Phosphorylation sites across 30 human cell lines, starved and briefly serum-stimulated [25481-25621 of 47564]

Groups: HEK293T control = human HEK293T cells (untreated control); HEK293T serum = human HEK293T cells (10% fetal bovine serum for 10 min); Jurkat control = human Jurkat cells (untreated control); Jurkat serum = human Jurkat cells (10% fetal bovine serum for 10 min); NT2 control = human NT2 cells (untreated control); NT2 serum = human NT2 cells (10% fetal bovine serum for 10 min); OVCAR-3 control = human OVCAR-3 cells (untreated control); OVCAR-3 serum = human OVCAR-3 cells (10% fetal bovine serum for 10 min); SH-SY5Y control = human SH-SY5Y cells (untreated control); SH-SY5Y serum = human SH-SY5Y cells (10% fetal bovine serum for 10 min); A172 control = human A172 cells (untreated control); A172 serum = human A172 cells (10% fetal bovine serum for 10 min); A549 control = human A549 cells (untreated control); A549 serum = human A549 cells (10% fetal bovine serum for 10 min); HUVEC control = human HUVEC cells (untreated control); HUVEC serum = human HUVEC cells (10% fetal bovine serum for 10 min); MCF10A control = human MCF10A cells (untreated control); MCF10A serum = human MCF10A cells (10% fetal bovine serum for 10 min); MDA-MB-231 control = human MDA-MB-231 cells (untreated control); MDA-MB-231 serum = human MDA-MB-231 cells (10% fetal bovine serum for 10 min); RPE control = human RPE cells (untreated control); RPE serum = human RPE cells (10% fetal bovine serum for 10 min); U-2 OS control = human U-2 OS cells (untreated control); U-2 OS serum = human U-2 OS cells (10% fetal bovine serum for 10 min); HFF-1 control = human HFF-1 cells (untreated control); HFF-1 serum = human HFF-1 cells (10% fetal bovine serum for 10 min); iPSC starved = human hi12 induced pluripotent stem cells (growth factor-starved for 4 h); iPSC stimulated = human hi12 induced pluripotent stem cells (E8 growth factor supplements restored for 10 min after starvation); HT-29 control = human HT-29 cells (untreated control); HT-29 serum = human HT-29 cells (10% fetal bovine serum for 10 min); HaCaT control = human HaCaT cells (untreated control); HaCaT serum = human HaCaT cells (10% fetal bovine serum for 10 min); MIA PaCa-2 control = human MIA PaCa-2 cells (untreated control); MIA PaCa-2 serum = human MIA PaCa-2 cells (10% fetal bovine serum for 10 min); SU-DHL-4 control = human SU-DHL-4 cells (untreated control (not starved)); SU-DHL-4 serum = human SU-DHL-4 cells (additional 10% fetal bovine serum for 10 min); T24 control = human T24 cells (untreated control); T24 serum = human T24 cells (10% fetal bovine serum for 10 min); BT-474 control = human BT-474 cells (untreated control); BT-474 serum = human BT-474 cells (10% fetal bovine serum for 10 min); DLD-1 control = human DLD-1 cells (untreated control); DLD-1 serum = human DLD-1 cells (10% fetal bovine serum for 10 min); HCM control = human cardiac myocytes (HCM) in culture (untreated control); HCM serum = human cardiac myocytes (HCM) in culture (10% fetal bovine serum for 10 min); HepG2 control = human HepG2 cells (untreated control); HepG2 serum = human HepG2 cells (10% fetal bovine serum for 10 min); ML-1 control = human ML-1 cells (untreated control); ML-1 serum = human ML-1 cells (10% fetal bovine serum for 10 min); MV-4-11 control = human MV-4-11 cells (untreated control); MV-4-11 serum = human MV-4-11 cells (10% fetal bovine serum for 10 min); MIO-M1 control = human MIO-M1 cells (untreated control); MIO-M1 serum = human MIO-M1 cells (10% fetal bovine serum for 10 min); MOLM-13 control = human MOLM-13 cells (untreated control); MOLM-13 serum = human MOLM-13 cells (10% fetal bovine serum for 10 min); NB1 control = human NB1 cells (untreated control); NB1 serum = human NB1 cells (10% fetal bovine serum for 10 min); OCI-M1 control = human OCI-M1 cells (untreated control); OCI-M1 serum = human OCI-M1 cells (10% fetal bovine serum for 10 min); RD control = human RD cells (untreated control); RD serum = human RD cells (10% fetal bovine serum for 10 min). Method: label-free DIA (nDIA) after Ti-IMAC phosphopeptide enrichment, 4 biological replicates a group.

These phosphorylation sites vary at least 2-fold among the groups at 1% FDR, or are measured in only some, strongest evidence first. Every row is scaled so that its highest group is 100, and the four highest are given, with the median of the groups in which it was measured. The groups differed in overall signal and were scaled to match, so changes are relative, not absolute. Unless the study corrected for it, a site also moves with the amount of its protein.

gene,residue,protein id,description,levels
BLTP3A,S1103,Q6BDS2,Bridge-like lipid transfer protein family member 3A,"HepG2 control (100), DLD-1 control (90), HepG2 serum (88), BT-474 control (60), median of 28 (37)"
PARN,S623,O95453,Poly(A)-specific ribonuclease PARN,"SU-DHL-4 serum (100), SU-DHL-4 control (75), T24 serum (47), Jurkat control (46), median of 20 (16)"
STOML2,T327,Q9UJZ1,"Stomatin-like protein 2, mitochondrial","HFF-1 control (100), BT-474 serum (91), HFF-1 serum (86), BT-474 control (84), median of 58 (37)"
STXBP6,S153,Q8NFX7,Syntaxin-binding protein 6,"HepG2 serum (100), HepG2 control (66), ML-1 control (18), MDA-MB-231 control (13), median of 10 (6)"
TMEM104,S120,Q8NE00,Transmembrane protein 104,"ML-1 control (100), A172 control (54), MIO-M1 control (44), ML-1 serum (40), median of 30 (19)"
SLTM,S551,Q9NWH9,SAFB-like transcription modulator,"SU-DHL-4 serum (100), SU-DHL-4 control (100), NT2 control (88), SH-SY5Y control (83), median of 60 (42)"
BCLAF1,S183,Q9NYF8,Bcl-2-associated transcription factor 1,"Jurkat serum (100), SU-DHL-4 serum (98), OCI-M1 control (77), U-2 OS control (74), median of 50 (21)"
ANK2,S1755,Q01484,Ankyrin-2,"NB1 control (100), NB1 serum (84), SH-SY5Y control (22), SH-SY5Y serum (19), median of 6 (19)"
STMN3,S53,Q9NZ72,Stathmin-3,"MIA PaCa-2 serum (100), NB1 control (91), MIA PaCa-2 control (89), NB1 serum (74), median of 10 (10)"
ZMYM3,S172,Q14202,Zinc finger MYM-type protein 3,"U-2 OS serum (100), NT2 serum (93), A172 serum (73), T24 serum (53), median of 28 (22)"
MYLK,S827,Q15746,"Myosin light chain kinase, smooth muscle","HFF-1 control (100), RPE control (40), MIO-M1 control (21), A172 control (16), median of 10 (6)"
PNN,S347,Q9H307,Pinin,"MIA PaCa-2 control (100), MIA PaCa-2 serum (98), SU-DHL-4 serum (80), NT2 serum (75), median of 60 (36)"
IRS4,S344,O14654,Insulin receptor substrate 4,"HEK293T serum (100), HEK293T control (87), iPSC stimulated (2), iPSC starved (1), median of 6 (1)"
CNK3/IPCEF1,T398,G9CGD6,CNK3/IPCEF1 fusion protein,"HepG2 serum (100), MIO-M1 serum (91), HFF-1 serum (87), HepG2 control (83), median of 20 (20)"
COL6A3,S1225,P12111,Collagen alpha-3(VI) chain,"HCM serum (100), HCM control (59), MIA PaCa-2 serum (4), MIA PaCa-2 control (1), median of 6 (1)"
ARHGEF16,S230,Q5VV41,Rho guanine nucleotide exchange factor 16,"iPSC stimulated (100), iPSC starved (60), MCF10A serum (50), DLD-1 serum (46), median of 16 (10)"
FRAT1,S88,Q92837,Proto-oncogene FRAT1,"SH-SY5Y control (100), HUVEC control (83), HT-29 control (78), HEK293T control (65), median of 28 (15)"
KMT2D,S588,O14686,Histone-lysine N-methyltransferase 2D,"MV-4-11 serum (100), HUVEC serum (63), MOLM-13 serum (51), MOLM-13 control (46), median of 16 (30)"
ATRX,S677,P46100,Transcriptional regulator ATRX,"SH-SY5Y serum (100), A549 control (86), A549 serum (80), MIA PaCa-2 serum (75), median of 58 (42)"
SAFB,S227,Q15424,Scaffold attachment factor B1,"HepG2 serum (100), HepG2 control (82), RD serum (78), RD control (71), median of 60 (34)"
GGA2,Y269,Q9UJY4,ADP-ribosylation factor-binding protein GGA2,"SU-DHL-4 control (100), SU-DHL-4 serum (87), MV-4-11 serum (3), SH-SY5Y serum (2), median of 10 (2)"
FOXK1,S101,P85037,Forkhead box protein K1,"HEK293T control (100), HEK293T serum (95), HT-29 serum (70), HT-29 control (67), median of 60 (39)"
EIF3H,S183,O15372,Eukaryotic translation initiation factor 3 subunit H,"HEK293T control (100), OCI-M1 control (98), Jurkat control (97), OCI-M1 serum (93), median of 60 (62)"
NRIP1,S518,P48552,Nuclear receptor-interacting protein 1,"HepG2 control (100), HepG2 serum (82), HT-29 serum (77), A549 control (65), median of 34 (14)"
PREX1,S1272,Q8TCU6,"Phosphatidylinositol 3,4,5-trisphosphate-dependent Rac exchanger 1 protein","BT-474 serum (100), BT-474 control (91), MV-4-11 serum (28), MV-4-11 control (24), median of 10 (16)"
NARS1,Y7,O43776,"Asparagine--tRNA ligase, cytoplasmic","U-2 OS control (100), RPE control (96), U-2 OS serum (92), HepG2 serum (69), median of 24 (35)"
SETD2,S2079,Q9BYW2,Histone-lysine N-methyltransferase SETD2,"HEK293T control (100), A172 control (99), MV-4-11 serum (90), MV-4-11 control (89), median of 34 (33)"
TMEM201,S441,Q5SNT2,Transmembrane protein 201,"HaCaT control (100), HaCaT serum (90), HT-29 serum (67), HT-29 control (66), median of 60 (30)"
SOS1,S1137,Q07889,Son of sevenless homolog 1,"T24 serum (100), MCF10A serum (83), OVCAR-3 serum (53), U-2 OS serum (41), median of 16 (19)"
SPNS2,S63,Q8IVW8,Sphingosine-1-phosphate transporter SPNS2,"A172 control (100), DLD-1 control (64), A172 serum (53), DLD-1 serum (53), median of 12 (17)"
R3HCC1L,S688,Q7Z5L2,Coiled-coil domain-containing protein R3HCC1L,"OCI-M1 control (100), OCI-M1 serum (89), OVCAR-3 serum (78), OVCAR-3 control (74), median of 20 (38)"
PKP4,Y420,Q99569,Plakophilin-4,"MCF10A serum (100), MCF10A control (98), HaCaT control (60), HaCaT serum (45), median of 14 (20)"
NAV3,S1532,Q8IVL0,Neuron navigator 3,"MV-4-11 control (100), MV-4-11 serum (64), HCM serum (17), HCM control (12), median of 10 (8)"
UPF1,S1107,Q92900,Regulator of nonsense transcripts 1,"A549 control (100), A549 serum (88), MIA PaCa-2 serum (85), HepG2 control (76), median of 60 (42)"
CPSF4,S202,O95639,Cleavage and polyadenylation specificity factor subunit 4,"RD control (100), HCM control (82), SU-DHL-4 control (76), HEK293T control (73), median of 60 (43)"
ARHGEF17,S862,Q96PE2,Rho guanine nucleotide exchange factor 17,"BT-474 control (100), BT-474 serum (57), MIO-M1 control (27), MIO-M1 serum (12), median of 10 (7)"
BRD8,S608,Q9H0E9,Bromodomain-containing protein 8,"MV-4-11 serum (100), OCI-M1 serum (89), MOLM-13 serum (85), NT2 serum (81), median of 24 (40)"
SUCLA2,S79,Q9P2R7,"Succinate--CoA ligase [ADP-forming] subunit beta, mitochondrial","Jurkat control (100), HaCaT serum (72), SU-DHL-4 serum (61), SU-DHL-4 control (59), median of 22 (21)"
EIF4A1,T215,P60842,Eukaryotic initiation factor 4A-I,"MOLM-13 serum (100), OCI-M1 control (96), OCI-M1 serum (96), MOLM-13 control (81), median of 8 (51)"
PKP2,S164,Q99959,Plakophilin-2,"MCF10A serum (100), MCF10A control (94), HaCaT control (78), HaCaT serum (62), median of 18 (13)"
ABRAXAS1,S406,Q6UWZ7,BRCA1-A complex subunit Abraxas 1,"MCF10A control (100), HepG2 control (99), HFF-1 serum (95), HepG2 serum (93), median of 60 (60)"
SRRM1,S389,Q8IYB3,Serine/arginine repetitive matrix protein 1,"NT2 control (100), Jurkat control (85), SU-DHL-4 control (78), Jurkat serum (74), median of 60 (30)"
DAXX,S495,Q9UER7,Death domain-associated protein 6,"SU-DHL-4 control (100), SH-SY5Y control (99), Jurkat control (90), SU-DHL-4 serum (85), median of 60 (45)"
TCOF1,S1376,Q13428,Treacle protein,"HaCaT control (100), HEK293T control (89), SU-DHL-4 serum (87), HaCaT serum (74), median of 20 (22)"
MAP1B,S1835,P46821,Microtubule-associated protein 1B,"MIO-M1 serum (100), ML-1 serum (57), HUVEC control (55), MIO-M1 control (54), median of 22 (19)"
NPAT,S1200,Q14207,Protein NPAT,"RPE serum (100), RPE control (76), RD control (14), RD serum (7), median of 8 (7)"
IPO4,S972,Q8TEX9,Importin-4,"MOLM-13 serum (100), MOLM-13 control (96), ML-1 serum (49), ML-1 control (46), median of 20 (7)"
KNOP1,S185,Q1ED39,Lysine-rich nucleolar protein 1,"A549 serum (100), A549 control (80), Jurkat serum (65), BT-474 control (56), median of 30 (22)"
TRIM35,S8,Q9UPQ4,E3 ubiquitin-protein ligase TRIM35,"Jurkat control (100), Jurkat serum (81), NT2 control (45), NT2 serum (19), median of 20 (10)"
SZT2,S2122,Q5T011,KICSTOR complex protein SZT2,"SU-DHL-4 serum (100), SU-DHL-4 control (97), NT2 control (88), NT2 serum (71), median of 24 (14)"
PLEC,T3785,Q15149,Plectin,"MCF10A control (100), MCF10A serum (69), HFF-1 control (67), HFF-1 serum (48), median of 10 (23)"
HDAC4,S620,P56524,Histone deacetylase 4,"NB1 control (100), NB1 serum (72), ML-1 control (67), RD control (57), median of 10 (44)"
ITPKA,S180,P23677,Inositol-trisphosphate 3-kinase A,"MIA PaCa-2 control (100), MIA PaCa-2 serum (94), T24 control (91), HepG2 control (84), median of 24 (13)"
KLHL5,S456,Q96PQ7,Kelch-like protein 5,"HUVEC control (100), HUVEC serum (71), HFF-1 control (5), HFF-1 serum (3), median of 6 (3)"
PAG1,S330,Q9NWQ8,Phosphoprotein associated with glycosphingolipid-enriched microdomains 1,"SU-DHL-4 control (100), SU-DHL-4 serum (49), RD control (7), MOLM-13 serum (2), median of 6 (2)"
GATAD2B,S586,Q8WXI9,Transcriptional repressor p66-beta,"OCI-M1 control (100), OCI-M1 serum (92), RD control (32), RD serum (28), median of 22 (12)"
PTPN11,Y66,Q06124,Tyrosine-protein phosphatase non-receptor type 11,"A172 serum (100), U-2 OS serum (87), A172 control (84), MIA PaCa-2 serum (50), median of 20 (16)"
CAVIN1,S94,Q6NZI2,Caveolae-associated protein 1,"HFF-1 control (100), HFF-1 serum (53), HaCaT control (21), ML-1 serum (17), median of 14 (9)"
DUS3L,T240,Q96G46,tRNA-dihydrouridine(47) synthase [NAD(P)(+)]-like,"OCI-M1 control (100), OCI-M1 serum (98), HCM serum (84), OVCAR-3 serum (61), median of 34 (37)"
CMTR1,S53,Q8N1G2,Cap-specific mRNA (nucleoside-2'-O-)-methyltransferase 1,"SU-DHL-4 serum (100), SU-DHL-4 control (94), NT2 control (58), HEK293T control (51), median of 14 (20)"
S100A11,S5,P31949,Protein S100-A11,"HaCaT serum (100), MIA PaCa-2 control (73), MIA PaCa-2 serum (62), MCF10A control (55), median of 16 (27)"
LRP6,S1607,O75581,Low-density lipoprotein receptor-related protein 6,"U-2 OS serum (100), NB1 serum (51), T24 serum (42), NB1 control (37), median of 18 (11)"
FARP2,S387,O94887,"FERM, ARHGEF and pleckstrin domain-containing protein 2","MIO-M1 serum (100), MDA-MB-231 serum (77), HCM control (74), BT-474 serum (51), median of 26 (21)"
KDF1,S209,Q8NAX2,Keratinocyte differentiation factor 1,"HT-29 serum (100), HaCaT control (84), HT-29 control (84), BT-474 serum (77), median of 12 (65)"
CHRM3,S413,P20309,Muscarinic acetylcholine receptor M3,"OVCAR-3 control (100), OVCAR-3 serum (45), HaCaT control (32), HT-29 control (32), median of 10 (20)"
NOL8,S268,Q76FK4,Nucleolar protein 8,"Jurkat control (100), HT-29 serum (98), HT-29 control (98), HaCaT control (91), median of 20 (34)"
ARFGEF3,S295,Q5TH69,Brefeldin A-inhibited guanine nucleotide-exchange protein 3,"RD control (100), RD serum (87), BT-474 serum (52), BT-474 control (51), median of 18 (12)"
ADCY9,S27,O60503,Adenylate cyclase type 9,"HFF-1 control (100), HFF-1 serum (57), HepG2 control (50), HepG2 serum (49), median of 24 (10)"
GATA2,S73,P23769,Endothelial transcription factor GATA-2,"SH-SY5Y serum (100), SH-SY5Y control (99), OCI-M1 serum (73), OCI-M1 control (66), median of 10 (27)"
TRIP12,S1044,Q14669,E3 ubiquitin-protein ligase TRIP12,"MIO-M1 serum (100), HCM control (69), ML-1 control (68), HCM serum (52), median of 24 (20)"
NCAPD3,T1331,P42695,Condensin-2 complex subunit D3,"MV-4-11 control (100), A172 serum (83), A172 control (75), HT-29 control (74), median of 20 (38)"
TICRR,S1771,Q7Z2Z1,Treslin,"iPSC starved (100), iPSC stimulated (99), HEK293T control (45), NT2 control (43), median of 22 (14)"
LUC7L2,S354,Q9Y383,Putative RNA-binding protein Luc7-like 2,"SU-DHL-4 serum (100), HaCaT control (57), OVCAR-3 control (53), Jurkat control (46), median of 30 (15)"
RIPK2,S396,O43353,Receptor-interacting serine/threonine-protein kinase 2,"OVCAR-3 serum (100), OVCAR-3 control (96), MIO-M1 control (72), T24 serum (62), median of 18 (30)"
FAM171A2,S476,A8MVW0,Protein FAM171A2,"OVCAR-3 serum (100), NB1 serum (39), OVCAR-3 control (32), SH-SY5Y serum (28), median of 22 (13)"
TRIP4,Y385,Q15650,Activating signal cointegrator 1,"OCI-M1 control (100), MDA-MB-231 serum (76), MDA-MB-231 control (60), OVCAR-3 serum (53), median of 28 (22)"
TENM3,S27,Q9P273,Teneurin-3,"OVCAR-3 control (100), A172 serum (99), OVCAR-3 serum (91), A172 control (72), median of 20 (18)"
EPB41L4A,S511,Q9HCS5,Band 4.1-like protein 4A,"T24 serum (100), MCF10A control (33), T24 control (27), MCF10A serum (26), median of 14 (4)"
PDZD2,S2419,O15018,PDZ domain-containing protein 2,"NB1 serum (100), BT-474 control (52), NB1 control (37), BT-474 serum (27), median of 14 (8)"
SRSF8,S171,Q9BRL6,Serine/arginine-rich splicing factor 8,"HEK293T control (100), Jurkat control (66), SH-SY5Y control (60), HaCaT control (54), median of 22 (29)"
N4BP1,T426,O75113,NEDD4-binding protein 1,"iPSC starved (100), NT2 control (99), BT-474 control (70), HEK293T control (68), median of 38 (20)"
SAMD14,S140,Q8IZD0,Sterile alpha motif domain-containing protein 14,"SH-SY5Y serum (100), HUVEC serum (100), SH-SY5Y control (93), HUVEC control (82), median of 22 (23)"
SOCS7,S247,O14512,Suppressor of cytokine signaling 7,"BT-474 serum (100), BT-474 control (97), Jurkat serum (16), Jurkat control (10), median of 8 (9)"
ZDHHC5,S694,Q9C0B5,Palmitoyltransferase ZDHHC5,"MCF10A control (100), NB1 serum (82), HT-29 serum (79), NB1 control (77), median of 60 (40)"
PLEKHG3,S647,A1L390,Pleckstrin homology domain-containing family G member 3,"MCF10A control (100), MCF10A serum (65), MV-4-11 control (49), A549 control (47), median of 16 (19)"
RPL7A,S209,P62424,Large ribosomal subunit protein eL8,"HepG2 serum (100), HepG2 control (78), HCM control (42), HT-29 serum (38), median of 46 (15)"
RIPK1,S32,Q13546,Receptor-interacting serine/threonine-protein kinase 1,"MDA-MB-231 control (100), MDA-MB-231 serum (92), T24 control (86), T24 serum (46), median of 6 (46)"
CREBBP,S121,Q92793,CREB-binding protein,"HFF-1 control (100), HFF-1 serum (73), RPE control (73), RPE serum (71), median of 60 (38)"
NCOR2,S1609,Q9Y618,Nuclear receptor corepressor 2,"U-2 OS serum (100), OVCAR-3 control (61), OVCAR-3 serum (58), HFF-1 serum (41), median of 12 (17)"
FXR1,S420,P51114,RNA-binding protein FXR1,"U-2 OS serum (100), iPSC stimulated (78), NT2 serum (49), SU-DHL-4 serum (43), median of 40 (16)"
VASH2,S302,Q86V25,Tubulinyl-Tyr carboxypeptidase 2,"iPSC starved (100), NT2 serum (58), iPSC stimulated (53), NT2 control (40), median of 12 (16)"
NUP98,S1712,P52948,Nuclear pore complex protein Nup98-Nup96,"HaCaT control (100), HaCaT serum (91), NT2 serum (55), MV-4-11 serum (54), median of 30 (19)"
FAM117B,S273,Q6P1L5,Protein FAM117B,"OVCAR-3 serum (100), MIA PaCa-2 serum (100), OVCAR-3 control (94), HEK293T serum (90), median of 60 (51)"
SRP72,T618,O76094,Signal recognition particle subunit SRP72,"iPSC starved (100), iPSC stimulated (95), T24 serum (5), T24 control (4), median of 6 (4)"
SH3BP4,S11,Q9P0V3,SH3 domain-binding protein 4,"OVCAR-3 control (100), RPE serum (70), HFF-1 serum (68), OVCAR-3 serum (44), median of 14 (16)"
USP34,S3428,Q70CQ2,Ubiquitin carboxyl-terminal hydrolase 34,"SH-SY5Y serum (100), U-2 OS serum (37), A172 serum (33), U-2 OS control (19), median of 10 (10)"
C2CD5,S662,Q86YS7,C2 domain-containing protein 5,"SH-SY5Y serum (100), Jurkat control (74), Jurkat serum (66), SH-SY5Y control (59), median of 12 (12)"
ZZEF1,S240,O43149,Zinc finger ZZ-type and EF-hand domain-containing protein 1,"MV-4-11 serum (100), MV-4-11 control (99), Jurkat serum (96), HEK293T serum (84), median of 38 (29)"
PRPF40A,T373,O75400,Pre-mRNA-processing factor 40 homolog A,"SU-DHL-4 serum (100), SU-DHL-4 control (94), MIA PaCa-2 serum (71), MIA PaCa-2 control (67), median of 60 (31)"
TP53BP1,S78,Q12888,TP53-binding protein 1,"RD serum (100), HaCaT control (72), RD control (66), HT-29 serum (64), median of 30 (33)"
ELP1,Y1278,O95163,Elongator complex protein 1,"HepG2 serum (100), HepG2 control (97), iPSC starved (41), RD control (38), median of 14 (27)"
CASZ1,S741,Q86V15,Zinc finger protein castor homolog 1,"BT-474 serum (100), BT-474 control (99), HT-29 control (76), HT-29 serum (<1)"
SYNJ1,T1092,O43426,Synaptojanin-1,"HCM serum (100), HCM control (57), T24 control (51), HUVEC serum (50), median of 20 (20)"
PLEC,S2749,Q15149,Plectin,"HFF-1 serum (100), HFF-1 control (90), HCM serum (82), HCM control (63), median of 18 (11)"
TOM1,S314,O60784,Target of Myb1 membrane trafficking protein,"U-2 OS serum (100), U-2 OS control (94), HUVEC serum (76), HUVEC control (74), median of 26 (24)"
RPL10A,S115,P62906,Large ribosomal subunit protein uL1,"MOLM-13 serum (100), MOLM-13 control (85), OCI-M1 serum (28), OCI-M1 control (23), median of 12 (12)"
YAP1,S403,P46937,Transcriptional coactivator YAP1,"U-2 OS serum (100), T24 serum (76), T24 control (45), U-2 OS control (43), median of 26 (17)"
CYFIP1,S743,Q7L576,Cytoplasmic FMR1-interacting protein 1,"HepG2 serum (100), HepG2 control (88), BT-474 control (59), BT-474 serum (48), median of 14 (20)"
TANC2,S294,Q9HCD6,Protein TANC2,"OVCAR-3 control (100), OVCAR-3 serum (81), U-2 OS control (51), MIA PaCa-2 control (30), median of 18 (22)"
PRRC2B,S194,Q5JSZ5,Protein PRRC2B,"T24 control (100), HaCaT serum (65), T24 serum (43), DLD-1 serum (18), median of 12 (13)"
SYN1,S502,P17600,Synapsin-1,"NB1 control (100), NB1 serum (54), SH-SY5Y serum (13), SH-SY5Y control (13), median of 8 (6)"
PITX2,S40,Q99697,Pituitary homeobox 2,"DLD-1 control (100), DLD-1 serum (66), HT-29 serum (47), HEK293T control (34), median of 10 (28)"
AHNAK2,S466,Q8IVF2,Protein AHNAK2,"HFF-1 serum (100), MIO-M1 serum (75), RPE control (69), RPE serum (62), median of 18 (24)"
STAMBP,S247,O95630,STAM-binding protein,"NB1 control (100), MDA-MB-231 control (93), HCM serum (91), HFF-1 serum (75), median of 42 (30)"
TRIM27,S173,P14373,Zinc finger protein RFP,"HepG2 serum (100), HepG2 control (80), ML-1 serum (63), MCF10A serum (51), median of 12 (16)"
METTL3,S43,Q86U44,N(6)-adenosine-methyltransferase catalytic subunit METTL3,"HFF-1 serum (100), RPE serum (52), HepG2 serum (49), A549 serum (46), median of 58 (27)"
KIFC1,T359,Q9BW19,Kinesin-like protein KIFC1,"BT-474 serum (100), T24 control (92), BT-474 control (84), OVCAR-3 control (69), median of 38 (23)"
DLG5,S1164,Q8TDM6,Disks large homolog 5,"OVCAR-3 control (100), HaCaT control (99), OVCAR-3 serum (88), T24 serum (56), median of 28 (11)"
ATP7B,S1398,P35670,Copper-transporting ATPase 2,"HepG2 serum (100), HepG2 control (89), BT-474 serum (40), BT-474 control (36), median of 18 (16)"
CASC3,S117,O15234,Protein CASC3,"BT-474 serum (100), HepG2 serum (97), DLD-1 serum (97), NT2 control (89), median of 60 (50)"
MACO1,S650,Q8N5G2,Macoilin,"MOLM-13 control (100), MV-4-11 serum (87), MV-4-11 control (72), ML-1 serum (60), median of 16 (18)"
DENND5B,S476,Q6ZUT9,DENN domain-containing protein 5B,"T24 control (100), A549 control (49), T24 serum (32), A549 serum (10), median of 10 (8)"
HORMAD1,S307,Q86X24,HORMA domain-containing protein 1,"NB1 control (100), NB1 serum (90), MV-4-11 serum (49), MV-4-11 control (43), median of 12 (32)"
ILRUN,S272,Q9H6K1,Protein ILRUN,"Jurkat serum (100), Jurkat control (98), OCI-M1 serum (95), OCI-M1 control (92), median of 60 (36)"
DNMT3B,S387,Q9UBC3,DNA (cytosine-5)-methyltransferase 3B,"iPSC stimulated (100), NT2 serum (99), iPSC starved (93), NT2 control (80), median of 8 (5)"
AP2M1,S45,Q96CW1,AP-2 complex subunit mu,"HCM control (100), HCM serum (91), NT2 serum (65), NT2 control (60), median of 30 (17)"
MAP3K7,S439,O43318,Mitogen-activated protein kinase kinase kinase 7,"MCF10A control (100), RPE serum (99), MIO-M1 serum (89), MCF10A serum (82), median of 60 (39)"
CNRIP1,T95,Q96F85,CB1 cannabinoid receptor-interacting protein 1,"NB1 serum (100), NB1 control (92), OCI-M1 control (75), OCI-M1 serum (72), median of 8 (61)"
SNAPIN,S133,O95295,SNARE-associated protein Snapin,"NB1 serum (100), A172 control (91), NB1 control (91), A172 serum (89), median of 60 (50)"
UBE3A,S218,Q05086,Ubiquitin-protein ligase E3A,"SU-DHL-4 control (100), SU-DHL-4 serum (85), Jurkat control (60), SH-SY5Y control (27), median of 14 (7)"
PRICKLE1,S379,Q96MT3,Prickle-like protein 1,"NT2 serum (100), NT2 control (95), HUVEC control (35), iPSC stimulated (34), median of 20 (10)"
CRACDL,S912,Q6NV74,CRACD-like protein,"BT-474 serum (100), MCF10A control (89), MCF10A serum (46), DLD-1 control (35), median of 22 (6)"
LIMD1,S240,Q9UGP4,LIM domain-containing protein 1,"A549 serum (100), MDA-MB-231 serum (85), HCM serum (73), HFF-1 serum (70), median of 34 (29)"
SEC23IP,S926,Q9Y6Y8,SEC23-interacting protein,"ML-1 serum (100), ML-1 control (86), OVCAR-3 serum (81), RD serum (68), median of 60 (30)"
SLC4A3,S297,P48751,Anion exchange protein 3,"A172 control (100), MCF10A control (80), A172 serum (69), OVCAR-3 control (53), median of 16 (28)"
CHD4,S1535,Q14839,Chromodomain-helicase-DNA-binding protein 4,"NT2 control (100), NT2 serum (93), SU-DHL-4 control (88), HT-29 control (84), median of 60 (51)"
TANK,S257,Q92844,TRAF family member-associated NF-kappa-B activator,"ML-1 serum (100), BT-474 serum (56), MCF10A serum (55), MV-4-11 serum (49), median of 26 (13)"
CCT2,S169,P78371,T-complex protein 1 subunit beta,"NB1 serum (100), HCM control (99), HepG2 control (96), HUVEC control (94), median of 30 (22)"
CLIP4,S607,Q8N3C7,CAP-Gly domain-containing linker protein 4,"ML-1 serum (100), ML-1 control (75), MCF10A control (63), U-2 OS serum (48), median of 18 (28)"
JCAD,S913,Q9P266,Junctional cadherin 5-associated protein,"HFF-1 serum (100), HUVEC serum (32), HCM serum (16), HCM control (2), median of 6 (2)"
DNMBP,S137,Q6XZF7,Dynamin-binding protein,"RPE control (100), RPE serum (85), HFF-1 control (38), ML-1 serum (35), median of 28 (6)"